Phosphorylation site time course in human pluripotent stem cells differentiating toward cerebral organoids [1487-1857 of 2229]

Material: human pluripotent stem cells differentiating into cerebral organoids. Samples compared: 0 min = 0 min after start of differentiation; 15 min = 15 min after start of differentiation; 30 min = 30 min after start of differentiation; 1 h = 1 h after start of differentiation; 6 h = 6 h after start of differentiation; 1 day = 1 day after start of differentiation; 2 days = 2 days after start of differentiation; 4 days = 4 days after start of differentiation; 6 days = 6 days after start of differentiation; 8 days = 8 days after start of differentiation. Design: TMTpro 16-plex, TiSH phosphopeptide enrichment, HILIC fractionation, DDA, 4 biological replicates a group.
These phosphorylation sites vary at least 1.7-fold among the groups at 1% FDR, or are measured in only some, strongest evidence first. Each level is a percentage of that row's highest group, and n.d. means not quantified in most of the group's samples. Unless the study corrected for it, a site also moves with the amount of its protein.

gene	residue	accession	0 min	15 min	30 min	1 h	6 h	1 day	2 days	4 days	6 days	8 days
CAP2	S256	P40123	53	54	50	51	50	63	67	73	88	100
NOL8	S267	Q76FK4	96	97	99	98	100	100	90	71	61	56
PEA15	S116	Q15121	65	47	47	49	58	53	69	83	100	87
BCL9L	T129	Q86UU0	92	82	76	86	100	90	78	55	48	55
FAM117A	S145	Q9C073	54	52	51	52	58	64	75	100	86	79
CAP2	T311	P40123	51	51	45	50	51	64	56	72	99	100
ANKZF1	S56	Q9H8Y5	100	92	87	93	67	60	77	36	49	47
TACC2	S2390	O95359	99	100	99	100	94	82	63	56	72	80
TCOF1	S381	Q13428	97	96	94	95	93	92	100	79	67	58
LZTS1	S233	Q9Y250	78	75	68	75	73	39	34	57	90	100
EFNB1	S281	P98172	36	42	44	41	34	41	51	62	88	100
UBXN7	S288	O94888	82	83	74	49	85	89	91	96	85	100
CC2D1A	S239	Q6P1N0	98	100	96	94	85	85	69	57	54	55
CHAMP1	S386	Q96JM3	92	86	81	88	100	99	84	67	66	55
SMARCC2	S302	Q8TAQ2	66	63	63	63	60	56	65	74	100	95
IRS2	S973	Q9Y4H2	95	98	94	100	88	68	57	61	67	67
GPSM1	S471	Q86YR5	53	53	56	55	57	59	65	83	92	100
MAP3K7	S459	O43318	59	60	59	57	56	69	88	85	97	100
MTMR12	S564	Q9C0I1	100	85	79	89	90	92	66	50	62	71
USP32	S1372	Q8NFA0	98	100	94	93	97	82	63	57	54	63
UTP14A	S453	Q9BVJ6	100	95	92	99	91	66	51	69	57	41
TBC1D23	S474	Q9NUY8	94	85	97	91	91	100	90	62	55	63
GREB1	S1160	Q4ZG55	55	56	53	55	52	53	62	81	100	99
NUMA1	S1789	Q14980	74	80	73	56	76	87	95	100	88	83
GPRIN1	S452	Q7Z2K8	61	58	60	59	55	60	59	36	58	100
R3HCC1	T237	Q9Y3T6	57	59	60	60	57	53	58	67	72	100
ORC2	S280	Q13416	81	82	90	88	85	100	100	74	63	54
HDGF	T200	P51858	45	42	47	48	43	50	51	88	100	99
SKP2	S64	Q13309	72	74	73	70	79	100	99	75	66	56
METTL3	S50	Q86U44	55	58	58	54	55	56	64	79	83	100
GORASP2	T222	Q9H8Y8	64	66	65	63	63	65	53	57	70	100
LUZP1	S745	Q86V48	92	92	86	87	100	94	85	65	62	57
JARID2	S78	Q92833	81	96	93	100	97	72	45	62	54	53
UNC13B	S1251	O14795	67	69	70	71	69	58	54	71	82	100
CARS1	S307	P49589	57	58	63	63	70	72	71	88	97	100
CLASP1	T574	Q7Z460	57	60	63	64	60	70	64	93	100	96
AKAP8L	S283	Q9ULX6	58	59	61	59	57	64	69	92	95	100
MON2	S1214	Q7Z3U7	56	43	44	48	60	69	68	89	100	86
ABI1	S231	Q8IZP0	55	52	57	59	56	59	58	74	92	100
UTP14A	S445	Q9BVJ6	98	97	97	96	100	82	76	75	64	56
NCOR2	S2203	Q9Y618	96	98	100	100	89	89	79	70	56	51
FARP1	S872	Q9Y4F1	56	55	56	57	60	64	53	88	98	100
CCSAP	S145	Q6IQ19	58	58	56	57	58	69	76	97	92	100
WEE1	S150	P30291	100	81	74	85	66	66	73	34	35	34
PCM1	S93	Q15154	57	47	47	50	52	53	63	76	100	66
CELSR3	S3140	Q9NYQ7	40	41	39	41	39	45	58	43	54	100
RBM15	S765	Q96T37	100	97	94	97	97	85	93	63	54	52
PAK2	S141	Q13177	45	46	50	51	48	56	63	76	95	100
CCDC177	S424	Q9NQR7	53	54	54	52	62	78	100	83	75	72
HNRNPC	S162	P07910	79	95	88	100	82	69	67	53	61	55
BRD4	S1126	O60885	78	96	95	100	83	75	55	56	56	58
SRSF4	S422	Q08170	58	58	56	59	64	61	66	87	96	100
TTC33	T194	Q6PID6	53	57	54	56	55	61	65	85	85	100
UHRF1	S657	Q96T88	47	47	50	54	50	49	79	99	100	84
ZDHHC5	S409	Q9C0B5	96	100	100	92	97	91	77	55	62	70
TLE1	T312	Q04724	58	58	52	48	60	64	74	82	89	100
REPIN1	S329	Q9BWE0	54	52	56	54	50	59	52	83	100	99
SAFB2	S194	Q14151	93	88	88	84	100	89	88	68	62	55
ARMCX3	S110	Q9UH62	59	58	58	58	60	60	60	68	89	100
FAM171A2	S446	A8MVW0	57	60	62	62	56	59	61	75	79	100
TCOF1	T316	Q13428	98	98	100	80	90	87	77	61	58	52
PTPN13	S926	Q12923	64	65	65	60	62	98	100	85	80	56
BAG2	S20	O95816	100	92	97	95	82	92	74	59	62	49
PALLD	S641	Q8WX93	46	50	50	49	57	71	65	100	96	80
NDRG2	S344	Q9UN36	90	91	92	100	94	77	53	43	59	99
HTATSF1	S676	O43719	46	50	52	49	52	59	51	100	89	89
MKI67	S1131	P46013	86	94	100	97	84	82	64	63	50	53
NHERF1	S291	O14745	100	93	94	94	91	70	60	61	58	51
NUP153	T699	P49790	100	86	87	99	92	91	91	57	56	55
MAP1B	S2209	P46821	52	53	54	52	51	57	69	72	82	100
SRSF10	S160	O75494	100	94	86	93	85	73	38	49	99	79
KNOP1	S387	Q1ED39	97	93	95	97	100	88	87	68	63	55
RAD18	S322	Q9NS91	100	90	89	88	94	87	76	51	50	51
CWC22	S39	Q9HCG8	100	94	95	95	83	78	76	67	62	57
RAPGEF6	T668	Q8TEU7	54	57	53	59	53	56	66	82	100	83
SPAG9	T226	O60271	78	70	66	73	72	76	64	42	59	100
NAV1	S90	Q8NEY1	94	95	95	93	100	77	54	47	69	94
SRRM1	S207	Q8IYB3	83	85	77	83	100	54	42	50	49	40
NSD2	S121	O96028	56	60	58	57	59	85	97	100	87	72
TRIP10	S482	Q15642	100	99	84	83	100	94	76	53	51	58
CAP2	S257	P40123	56	55	54	53	53	66	67	75	92	100
BRIP1	S1239	Q9BX63	79	77	73	77	79	90	100	73	62	50
LIMCH1	S217	Q9UPQ0	65	67	70	69	76	100	75	34	41	38
RAD51AP1	S294	Q96B01	98	100	98	98	91	93	69	49	51	43
TCOF1	S156	Q13428	81	69	64	77	74	61	100	32	38	36
ADNP	S98	Q9H2P0	58	60	58	61	62	62	61	86	100	96
ATP1A1	S16	P05023	55	61	60	57	54	61	69	100	98	81
RYBP	S227	Q8N488	95	95	96	97	95	100	83	74	58	62
TOMM22	S15	Q9NS69	51	50	53	54	46	45	35	59	72	100
KIF23	S902	Q02241	94	93	97	98	90	90	100	67	57	60
ZNF521	T390	Q96K83	53	53	47	52	56	68	87	100	85	87
KRT8	S39	P05787	83	92	90	100	83	70	59	51	51	44
CHAMP1	S145	Q96JM3	40	42	46	45	48	60	41	100	81	82
KDM1B	S247	Q8NB78	47	50	48	49	46	45	58	75	82	100
EHBP1	S751	Q8NDI1	100	94	94	95	90	84	79	52	58	67
RSBN1	S93	Q5VWQ0	48	48	48	51	49	51	58	80	94	100
BAZ1A	S1413	Q9NRL2	61	59	60	63	62	57	66	83	95	100
SIPA1L2	S1478	Q9P2F8	50	52	55	52	58	70	62	77	88	100
MAP7	T277	Q14244	100	88	87	85	90	71	58	53	54	54
GAB2	S223	Q9UQC2	53	57	56	57	55	79	100	91	94	94
RBMX	S249	P38159	49	54	64	69	51	56	63	99	92	100
CBX4	S291	O00257	60	60	61	58	63	60	55	88	97	100
CLASP1	S594	Q7Z460	68	58	52	54	74	82	85	100	84	87
AKAP13	S1602	Q12802	45	46	49	50	42	58	48	100	81	67
RSF1	S227	Q96T23	57	58	57	58	58	68	67	98	96	100
DDX24	S287	Q9GZR7	99	99	98	94	94	100	72	58	54	49
RALGPS2	T290	Q86X27	60	62	60	55	60	64	63	71	79	100
DEPDC1B	S436	Q8WUY9	95	96	100	98	96	92	78	62	59	56
HNRNPUL2	S228	Q1KMD3	49	54	49	50	54	55	54	94	87	100
SKI	S720	P12755	75	77	74	73	79	83	100	92	61	47
ZC3H8	S59	A0A0C4DGZ1	70	70	73	75	70	93	100	84	66	53
SRRM2	S820	Q9UQ35	97	95	100	96	92	80	69	62	63	58
PLCG1	S1248	P19174	65	55	57	61	59	63	77	86	95	100
LMO7	S1593	Q8WWI1	100	92	89	93	88	79	64	53	57	55
SALL4	S719	Q9UJQ4	58	56	55	55	65	70	86	100	75	70
SRRM2	T2092	Q9UQ35	88	88	99	100	89	61	48	49	74	55
DPYSL3	S518	Q14195	78	82	83	86	81	90	100	59	52	46
MAP1B	T948	P46821	49	52	50	51	43	57	65	63	81	100
ARFGEF3	S1741	Q5TH69	87	94	98	99	86	100	52	53	47	51
SSBP2	S321	P81877	54	60	60	59	54	69	79	100	90	84
FRMD6	S544	Q96NE9	59	57	58	61	61	63	93	100	70	67
BASP1	T36	P80723	40	39	35	33	34	39	36	43	55	100
GTF3C1	S513	Q12789	95	91	89	100	97	99	96	75	66	58
MARK1	S666	Q9P0L2	48	53	49	54	53	49	51	53	67	100
MKI67	S2638	P46013	86	92	100	89	86	82	54	62	53	53
EIF4G1	T1211	Q04637	46	44	45	50	76	53	68	86	83	100
ANK3	T4332	Q12955	92	96	100	97	90	88	83	54	56	65
PEBP1	T42	P30086	95	95	94	100	93	94	85	67	57	57
TBC1D4	S588	O60343	59	55	61	61	56	66	71	82	100	97
TCOF1	S906	Q13428	99	98	100	98	97	98	97	80	64	54
MKI67	S2344	P46013	92	99	99	100	93	89	78	72	57	61
ATG2B	S497	Q96BY7	62	42	55	57	51	50	42	89	100	71
MACF1	S280	Q9UPN3-2	61	56	62	61	54	57	54	72	73	100
MAP1B	S1797	P46821	56	55	54	56	57	64	68	73	94	100
THRAP3	T487	Q9Y2W1	60	58	58	57	70	70	78	100	86	84
LYAR	S276	Q9NX58	92	97	94	100	90	93	65	59	56	57
PLEKHG3	S643	A1L390	70	71	73	70	74	93	100	97	77	57
HMGA1	T53	P17096	100	88	87	93	98	93	83	63	55	55
AKAP13	T2467	Q12802	47	52	48	50	55	57	68	95	99	100
CCDC14	S670	Q49A88	93	96	100	99	97	88	100	75	63	55
MCM9	S952	Q9NXL9	84	79	72	82	93	96	100	61	64	54
NCOR1	S1195	O75376	63	65	63	57	65	77	87	100	91	84
CEP131	T50	Q9UPN4	59	43	47	50	50	43	54	70	100	65
NUP50	T246	Q9UKX7	98	93	84	77	88	100	86	66	54	42
L1TD1	S2	Q5T7N2	100	99	100	98	94	80	70	69	52	58
UBXN7	S280	O94888	55	44	49	53	47	53	63	79	100	74
DTL	S679	Q9NZJ0	86	89	82	83	100	94	90	66	58	51
FGD1	S135	P98174	58	46	52	54	48	50	66	76	100	72
ZNF217	S593	O75362	90	87	88	87	93	100	96	71	59	52
MACF1	S1860	Q9UPN3-2	53	55	56	54	56	59	58	71	88	100
MIS18BP1	S135	Q6P0N0	98	98	99	100	99	84	79	57	55	53
PRRC2C	S2143	Q9Y520	96	93	89	84	100	87	85	56	66	64
SRFBP1	S203	Q8NEF9	100	100	96	96	95	91	93	65	66	55
UNKL	S344	Q9H9P5	53	55	55	51	56	61	69	82	90	100
FAM117A	S178	Q9C073	63	60	60	57	67	77	98	100	99	97
ACLY	S455	P53396	56	50	49	55	56	66	76	73	97	100
TCEB3	T371	A0A024RAC6	97	90	84	86	93	79	100	49	53	53
ILRUN	S215	Q9H6K1	100	92	90	99	96	76	66	46	49	47
APC	S1038	P25054	55	62	61	60	54	61	65	81	90	100
SRBD1	S90	Q8N5C6	93	100	84	79	96	87	70	60	60	51
POM121	T497	Q96HA1	80	73	74	100	84	73	85	66	52	44
RBM15B	S609	Q8NDT2	55	59	50	52	59	70	57	93	98	100
TICRR	T1633	Q7Z2Z1	95	96	88	88	86	100	88	66	62	55
CHAMP1	S282	Q96JM3	45	50	51	57	50	58	48	95	92	100
PPP1R7	S27	Q15435	54	54	57	60	53	56	62	73	81	100
SRGAP2	S427	O75044	57	63	58	62	55	73	90	100	93	91
DNTTIP2	T232	Q5QJE6	100	94	96	87	94	92	89	63	60	53
ZFP36L2	S125	P47974	60	48	51	58	53	50	45	82	100	74
FASN	S207	P49327	100	89	84	91	74	66	70	47	51	52
CASKIN1	S882	Q8WXD9	52	50	52	50	49	65	54	87	88	100
DPYSL3	T514	Q14195	88	90	91	88	100	99	90	59	46	50
RESF1	T1240	Q9HCM1	99	100	93	98	99	88	93	61	56	66
EEF2	T59	P13639	100	43	40	49	59	46	51	38	33	25
TMX4	S251	Q9H1E5	52	47	56	61	51	57	46	72	100	94
NCOA3	S728	Q9Y6Q9	77	77	77	74	78	94	100	73	56	57
ARHGAP21	S616	Q5T5U3	100	91	90	85	96	82	83	58	55	78
BCLAF1	T840	Q9NYF8	89	80	84	96	86	90	100	62	58	54
SRSF2	S191	Q01130	59	57	57	56	51	43	36	53	100	74
ANTXR1	S362	Q9H6X2	76	78	76	75	73	62	50	56	80	100
BCLAF1	S345	Q9NYF8	57	56	49	51	60	65	63	87	85	100
CEP170	S359	Q5SW79	52	55	55	54	54	59	57	86	87	100
AFDN	S424	P55196	54	55	58	57	52	54	52	70	100	91
OFD1	S686	O75665	95	91	97	100	98	84	73	67	63	57
MARCKS	T150	P29966	64	67	64	62	65	61	54	54	76	100
NSD2	T544	O96028	60	56	56	53	58	73	100	79	72	65
KRT19	S13	P08727	82	90	88	96	100	85	76	59	55	51
RRP15	S226	Q9Y3B9	94	86	100	79	92	95	67	52	44	42
MAP1A	S2617	P78559	53	54	54	52	52	62	65	63	78	100
PRR36	S251	Q9H6K5	99	93	80	86	94	100	93	58	53	65
RBMX2	S314	Q9Y388	56	60	64	66	62	64	68	81	90	100
TP53BP1	S1101	Q12888	49	53	53	50	52	62	51	87	86	100
MAPK6	S189	Q16659	53	48	46	48	56	59	72	70	83	100
BET1	S50	O15155	55	59	62	58	54	54	64	88	100	80
SMARCC2	S306	Q8TAQ2	58	57	54	58	56	57	70	80	86	100
MARCKS	T143	P29966	66	66	65	63	64	60	54	56	75	100
KIF1A	S1532	Q12756	88	93	98	100	89	73	62	54	50	55
FNBP1L	T298	Q5T0N5	95	100	94	91	87	81	80	66	58	57
AFDN	T566	P55196	88	82	81	84	99	100	71	54	56	64
AFDN	S1501	P55196	96	84	77	75	100	92	90	72	56	60
U2SURP	S67	O15042	100	73	71	84	72	67	85	35	41	46
BEND3	S516	Q5T5X7	87	100	99	96	89	79	66	62	58	51
VCAN	S2116	P13611	78	74	96	85	84	98	100	88	43	44
PHIP	T1480	Q8WWQ0	96	94	94	100	95	97	96	72	64	54
EDC3	T173	Q96F86	100	95	99	100	94	89	82	56	63	58
ADAM9	S758	Q13443	57	47	54	54	55	57	62	60	90	100
SDAD1	S459	Q9NVU7	100	98	96	100	98	72	63	75	66	53
BBX	S844	Q8WY36	57	57	60	56	54	65	74	82	83	100
MAP7D2	S315	Q96T17	99	96	84	92	93	100	93	57	64	63
C1orf198	S175	Q9H425	55	57	56	57	55	74	78	78	84	100
BCL9L	S131	Q86UU0	96	84	84	92	100	95	82	65	56	65
RAB11FIP5	S209	Q9BXF6	89	95	99	98	97	97	100	65	55	66
TP53BP1	T1056	Q12888	53	53	57	60	60	67	69	75	100	89
SLK	S571	Q9H2G2	60	61	62	61	60	59	50	74	85	100
MTBP	S639	Q96DY7	91	92	92	89	87	95	100	77	69	57
APC	T1438	P25054	57	61	56	59	56	58	72	71	89	100
RRP1B	S736	Q14684	100	89	84	100	96	84	62	48	48	41
NUP43	S299	Q8NFH3	92	100	99	95	92	88	87	62	61	57
PI4KA	S1436	P42356	50	53	55	57	48	50	64	57	75	100
PDLIM4	S112	P50479	45	43	45	48	47	56	51	64	100	93
DBF4	S420	Q9UBU7	88	100	100	93	90	83	78	75	61	55
TP53BP1	T548	Q12888	51	48	56	57	50	55	65	83	90	100
TUT4	S49	Q5TAX3	52	53	53	56	50	59	73	77	86	100
MYBBP1A	S1290	Q9BQG0	100	96	99	85	94	82	74	64	54	57
NELFE	S115	P18615	53	41	45	47	56	51	53	72	100	54
ERRFI1	S251	Q9UJM3	52	54	51	53	57	61	52	82	100	86
OSBPL6	S9	Q9BZF3	65	66	65	58	66	83	100	85	92	88
PCM1	S65	Q15154	56	60	63	65	58	59	83	100	88	83
CEP41	S337	Q9BYV8	59	57	57	60	49	59	66	66	86	100
WNK3	S49	A0A087WYK2	94	85	77	73	94	100	91	66	55	58
OPTN	S198	Q96CV9	100	89	85	80	85	67	76	34	41	57
NCL	T69	P19338	81	92	72	77	100	76	100	43	46	37
RIF1	S1810	Q5UIP0	86	88	86	81	100	86	70	60	53	49
SYN1	S432	P17600	98	100	95	91	97	86	70	55	67	71
MARK3	S458	P27448	46	48	46	49	44	50	58	62	90	100
ZNF446	S137	Q9NWS9	46	46	45	45	47	51	55	60	73	100
KBTBD11	S107	O94819	47	50	53	51	49	61	72	69	85	100
KIF20B	S1756	Q96Q89	78	81	88	100	91	87	65	59	57	58
NUP50	S221	Q9UKX7	100	74	79	76	86	74	80	64	67	53
TCOF1	T249	Q13428	100	92	91	87	97	95	94	63	59	58
H1-3	T147	P16402	69	59	57	57	66	81	100	93	88	89
MED24	S862	O75448	53	44	47	51	51	53	60	76	100	63
SALL4	S1019	Q9UJQ4	67	73	66	56	70	73	100	81	61	50
UNG	S23	P13051	84	84	77	81	100	93	83	70	61	52
LARP1B	S340	Q659C4	64	55	62	56	55	60	56	68	87	100
JPH1	S452	Q9HDC5	97	89	95	100	89	79	81	65	58	52
RAB11FIP5	S538	Q9BXF6	91	98	100	90	86	96	78	62	55	65
MAGI1	S1420	Q96QZ7	100	99	96	98	96	92	83	57	53	56
LRBA	S10	P50851	98	91	95	100	87	84	85	59	53	50
LSM14A	S178	Q8ND56	51	43	44	41	46	48	54	82	100	62
PKP2	S251	Q99959	96	95	100	99	97	92	91	63	60	57
TTC33	S197	Q6PID6	54	55	57	55	56	62	71	83	87	100
TOP2B	S1413	Q02880	55	63	58	55	60	62	61	93	90	100
TOP2A	S1106	P11388	87	81	85	84	86	84	100	57	57	51
OTUD7A	S744	Q8TE49	89	81	87	90	83	78	71	50	67	100
PRKRA	S18	O75569	61	57	58	59	62	60	66	85	100	97
USP1	S313	O94782	94	94	95	95	98	100	88	70	62	56
SRRM2	S954	Q9UQ35	100	86	84	98	64	50	51	34	59	55
MYO18A	S1970	Q92614	96	92	100	97	93	92	85	81	61	53
CCND2	S271	P30279	57	60	61	55	57	72	85	100	94	93
AHNAK	S177	Q09666	97	100	99	93	96	92	84	83	55	62
NOLC1	S397	Q14978	98	100	84	75	91	70	100	44	50	47
SIK2	S576	Q9H0K1	57	51	48	52	58	69	91	90	84	100
CIT	S1971	O14578	78	79	77	75	78	87	100	68	54	56
NAV1	S322	Q8NEY1	79	89	85	85	85	69	52	45	66	100
SLU7	S235	O95391	42	37	28	38	40	72	19	56	100	75
RPS6KA3	S369	P51812	55	54	55	57	58	57	57	84	92	100
USP32	S1394	Q8NFA0	88	93	88	100	85	66	59	62	57	57
TPR	T1650	P12270	98	100	98	96	97	93	87	63	63	56
CARMIL1	S1151	Q5VZK9	98	100	98	95	94	82	66	52	48	52
NIFK	T279	Q9BYG3	100	96	91	84	94	88	84	70	64	57
SRRM1	S10	Q8IYB3	54	63	62	70	71	68	78	88	100	97
ADCY6	S54	O43306	57	58	57	57	55	55	63	88	89	100
MAP1B	S1298	P46821	58	58	57	60	53	60	82	68	79	100
ZNF24	S38	P17028	57	60	58	48	60	68	90	84	88	100
DCLK1	S353	O15075	79	78	74	79	79	54	49	54	73	100
ALKBH5	S64	Q6P6C2	59	58	57	60	59	64	62	85	90	100
PACS2	S349	Q86VP3	60	62	59	56	61	68	48	59	68	100
CEP170	S1165	Q5SW79	55	54	55	59	55	58	72	79	87	100
NUMB	S438	P49757	92	75	74	89	94	100	74	49	58	65
CHGA	S322	P10645	94	82	83	83	72	55	44	49	61	100
HMGN3	S78	Q15651	53	55	56	57	50	48	49	72	76	100
PSIP1	S177	O75475	83	80	78	80	83	75	100	57	51	49
PPP1R12A	T508	O14974	51	49	53	55	46	42	55	59	100	79
OSBPL11	T27	Q9BXB4	99	96	92	96	100	92	80	58	56	57
LUZP1	S423	Q86V48	100	88	81	83	99	93	81	58	55	59
TJP2	S163	Q9UDY2	85	85	95	100	77	79	69	50	53	49
TSC2	S1254	P49815	58	57	63	59	60	53	59	83	100	90
SRSF7	S194	Q16629	86	86	96	100	91	65	49	44	63	58
FTSJ3	S584	Q8IY81	100	91	93	89	90	86	77	62	55	58
SEC63	S597	Q9UGP8	89	100	97	98	86	70	40	51	64	50
CCDC177	S209	Q9NQR7	57	62	59	57	66	84	100	97	73	80
SCML2	S267	Q9UQR0	100	87	83	91	94	98	97	77	67	57
HNRNPUL2	S226	Q1KMD3	59	57	63	61	60	62	68	80	80	100
PSIP1	S522	O75475	90	89	100	96	91	82	80	59	56	53
MYO18A	S140	Q92614	54	67	71	75	58	62	70	90	95	100
ARHGAP32	S706	A7KAX9	46	54	53	50	53	55	56	75	71	100
WNK2	S1739	F8W9F9	98	92	82	85	100	77	83	45	57	59
MICAL1	S617	Q8TDZ2	56	61	60	59	62	60	67	82	100	95
RAP1GAP	S515	P47736	93	98	99	99	100	95	76	67	56	68
PCYT1A	S323	P49585	90	86	95	100	83	57	47	60	95	72
FAM117A	T299	Q9C073	54	58	58	58	59	70	76	100	90	83
WNK2	S1740	F8W9F9	100	93	88	91	91	78	79	51	59	61
CARMIL2	S993	Q6F5E8	93	94	97	100	88	87	74	71	57	65
H1-5	S116	P16401	42	47	44	44	48	46	64	78	87	100
LRBA	S2201	P50851	87	94	96	100	88	76	74	67	59	52
PPP1R1B	S46	Q9UD71	100	95	93	88	99	93	65	48	52	52
NOP58	S514	Q9Y2X3	100	84	81	86	80	74	78	53	57	51
LYN	S11	P07948	87	100	88	98	81	70	64	53	48	48
SNIP1	S128	Q8TAD8	44	48	41	49	55	60	49	78	100	88
KLC1	S521	Q07866	57	61	59	56	54	66	65	75	81	100
TTC9	S105	Q92623	100	93	95	97	88	72	71	63	57	75
PRR11	S307	Q96HE9	91	91	88	79	100	83	86	59	56	56
MRPS15	S244	P82914	98	100	94	96	98	88	68	50	45	48
RASA3	S809	Q14644	86	75	70	70	73	65	52	78	100	90
PDLIM5	S360	Q96HC4	55	59	60	58	53	60	61	70	84	100
CROCC	S1460	Q5TZA2	55	59	57	59	57	55	64	76	92	100
BRAP	S117	Q7Z569	99	100	98	100	86	83	84	54	56	57
CNKSR2	S908	Q8WXI2	93	91	96	92	90	100	89	63	53	51
BRCA1	T967	P38398	94	96	96	100	93	88	89	68	62	53
DNAJB6	S277	O75190	87	100	95	96	81	77	69	65	59	55
SIK3	T469	Q9Y2K2	56	57	59	60	55	68	88	100	90	83
TRIM24	S744	O15164	83	94	93	100	88	71	60	67	59	53
INCENP	S481	Q9NQS7	100	93	86	95	83	81	89	48	49	51
TRA2B	S26	P62995	77	79	82	80	78	59	43	64	100	71
MYH10	S1937	P35580	57	63	60	61	60	63	67	84	84	100
CD2AP	S458	Q9Y5K6	83	77	79	90	79	100	95	68	55	54
DNM1	S774	Q05193	54	54	54	57	62	66	72	91	97	100
SRSF12	S234	Q8WXF0	61	66	66	57	61	66	76	84	89	100
AAK1	S637	Q2M2I8	100	89	82	91	89	82	64	48	64	89
NSRP1	S291	Q9H0G5	96	100	99	86	91	87	78	67	64	48
GBF1	S1319	Q92538	56	56	63	63	56	60	66	93	94	100
ACTR10	S414	Q9NZ32	58	55	55	54	53	61	61	69	100	92
USP42	S1133	Q9H9J4	51	53	59	64	60	67	73	81	100	85
BNIP3	S125	F6RP06	41	42	43	46	36	41	57	73	87	100
MAP4K4	S717	O95819	99	100	89	82	96	89	78	52	52	60
ANK3	S1459	Q12955	57	53	65	64	52	59	71	72	86	100
ZBTB7A	S337	O95365	95	93	94	100	84	85	80	66	66	57
SRRM2	S1975	Q9UQ35	92	87	100	90	93	75	68	70	66	52
KIAA1671	S244	Q9BY89	52	59	63	58	54	72	58	100	90	79
TCOF1	S233	Q13428	90	86	84	85	84	85	100	69	62	56
PRAG1	S729	Q86YV5	100	88	87	91	88	66	55	78	55	51
TMCC1	S382	O94876	56	61	60	57	58	63	84	85	87	100
TACC2	S2512	O95359	51	52	50	53	51	44	39	53	87	100
FHOD3	S763	Q2V2M9	47	57	55	54	59	86	100	85	61	71
ADD1	S586	P35611	70	68	63	54	57	79	100	97	87	97
PIEZO1	S1646	Q92508	78	84	89	90	87	87	100	93	74	51
TNS3	S1149	Q68CZ2	62	61	62	65	58	60	60	100	100	74
CKAP5	T569	Q14008	65	61	56	53	66	76	76	60	65	100
CREB1	S128	P16220	56	69	71	51	57	59	65	100	98	95
KANK1	S1342	Q14678	66	68	69	68	69	92	100	65	57	54
AKAP12	S612	Q02952	46	53	58	59	53	64	76	100	97	97
CEP131	S47	Q9UPN4	61	47	48	49	50	44	59	69	100	65
MAGI1	T1310	Q96QZ7	84	79	75	81	100	84	76	49	62	62
CDCA7L	S117	Q96GN5	94	99	98	100	100	76	57	63	62	59
GTF2I	S831	P78347	93	100	90	83	99	91	89	66	52	58
CRACD	S1017	Q6ZU35	57	55	58	54	61	66	75	74	86	100
RIMS2	S956	Q9UQ26	95	100	91	89	100	87	72	53	62	66
NFATC1	S887	O95644	58	59	58	56	60	63	72	82	85	100
BAIAP2	T340	Q9UQB8	49	52	49	49	57	60	55	68	87	100
VAMP3	S11	Q15836	44	47	38	46	62	50	75	100	93	81
CLDN6	S212	P56747	74	77	83	100	69	54	46	41	32	32
PTPN13	S890	Q12923	56	54	56	59	60	82	100	72	73	62
RIF1	S1238	Q5UIP0	92	98	100	95	95	83	79	63	56	56
RAD18	S103	Q9NS91	100	98	96	99	94	96	72	67	60	55
ZNF608	S1453	Q9ULD9	59	60	51	53	60	77	66	94	100	89
PPP1R13L	S395	Q8WUF5	100	88	82	84	91	84	75	55	57	57
H1-5	T4	P16401	65	64	63	61	59	57	72	86	94	100
SEMA6A	S896	Q9H2E6	100	99	98	99	89	77	62	55	59	69
EEF2	T57	P13639	100	41	43	39	77	63	43	47	40	25
PRPF40A	S885	O75400	100	92	92	90	75	46	38	41	52	48
MEPCE	T213	Q7L2J0	48	56	58	59	55	65	57	100	83	88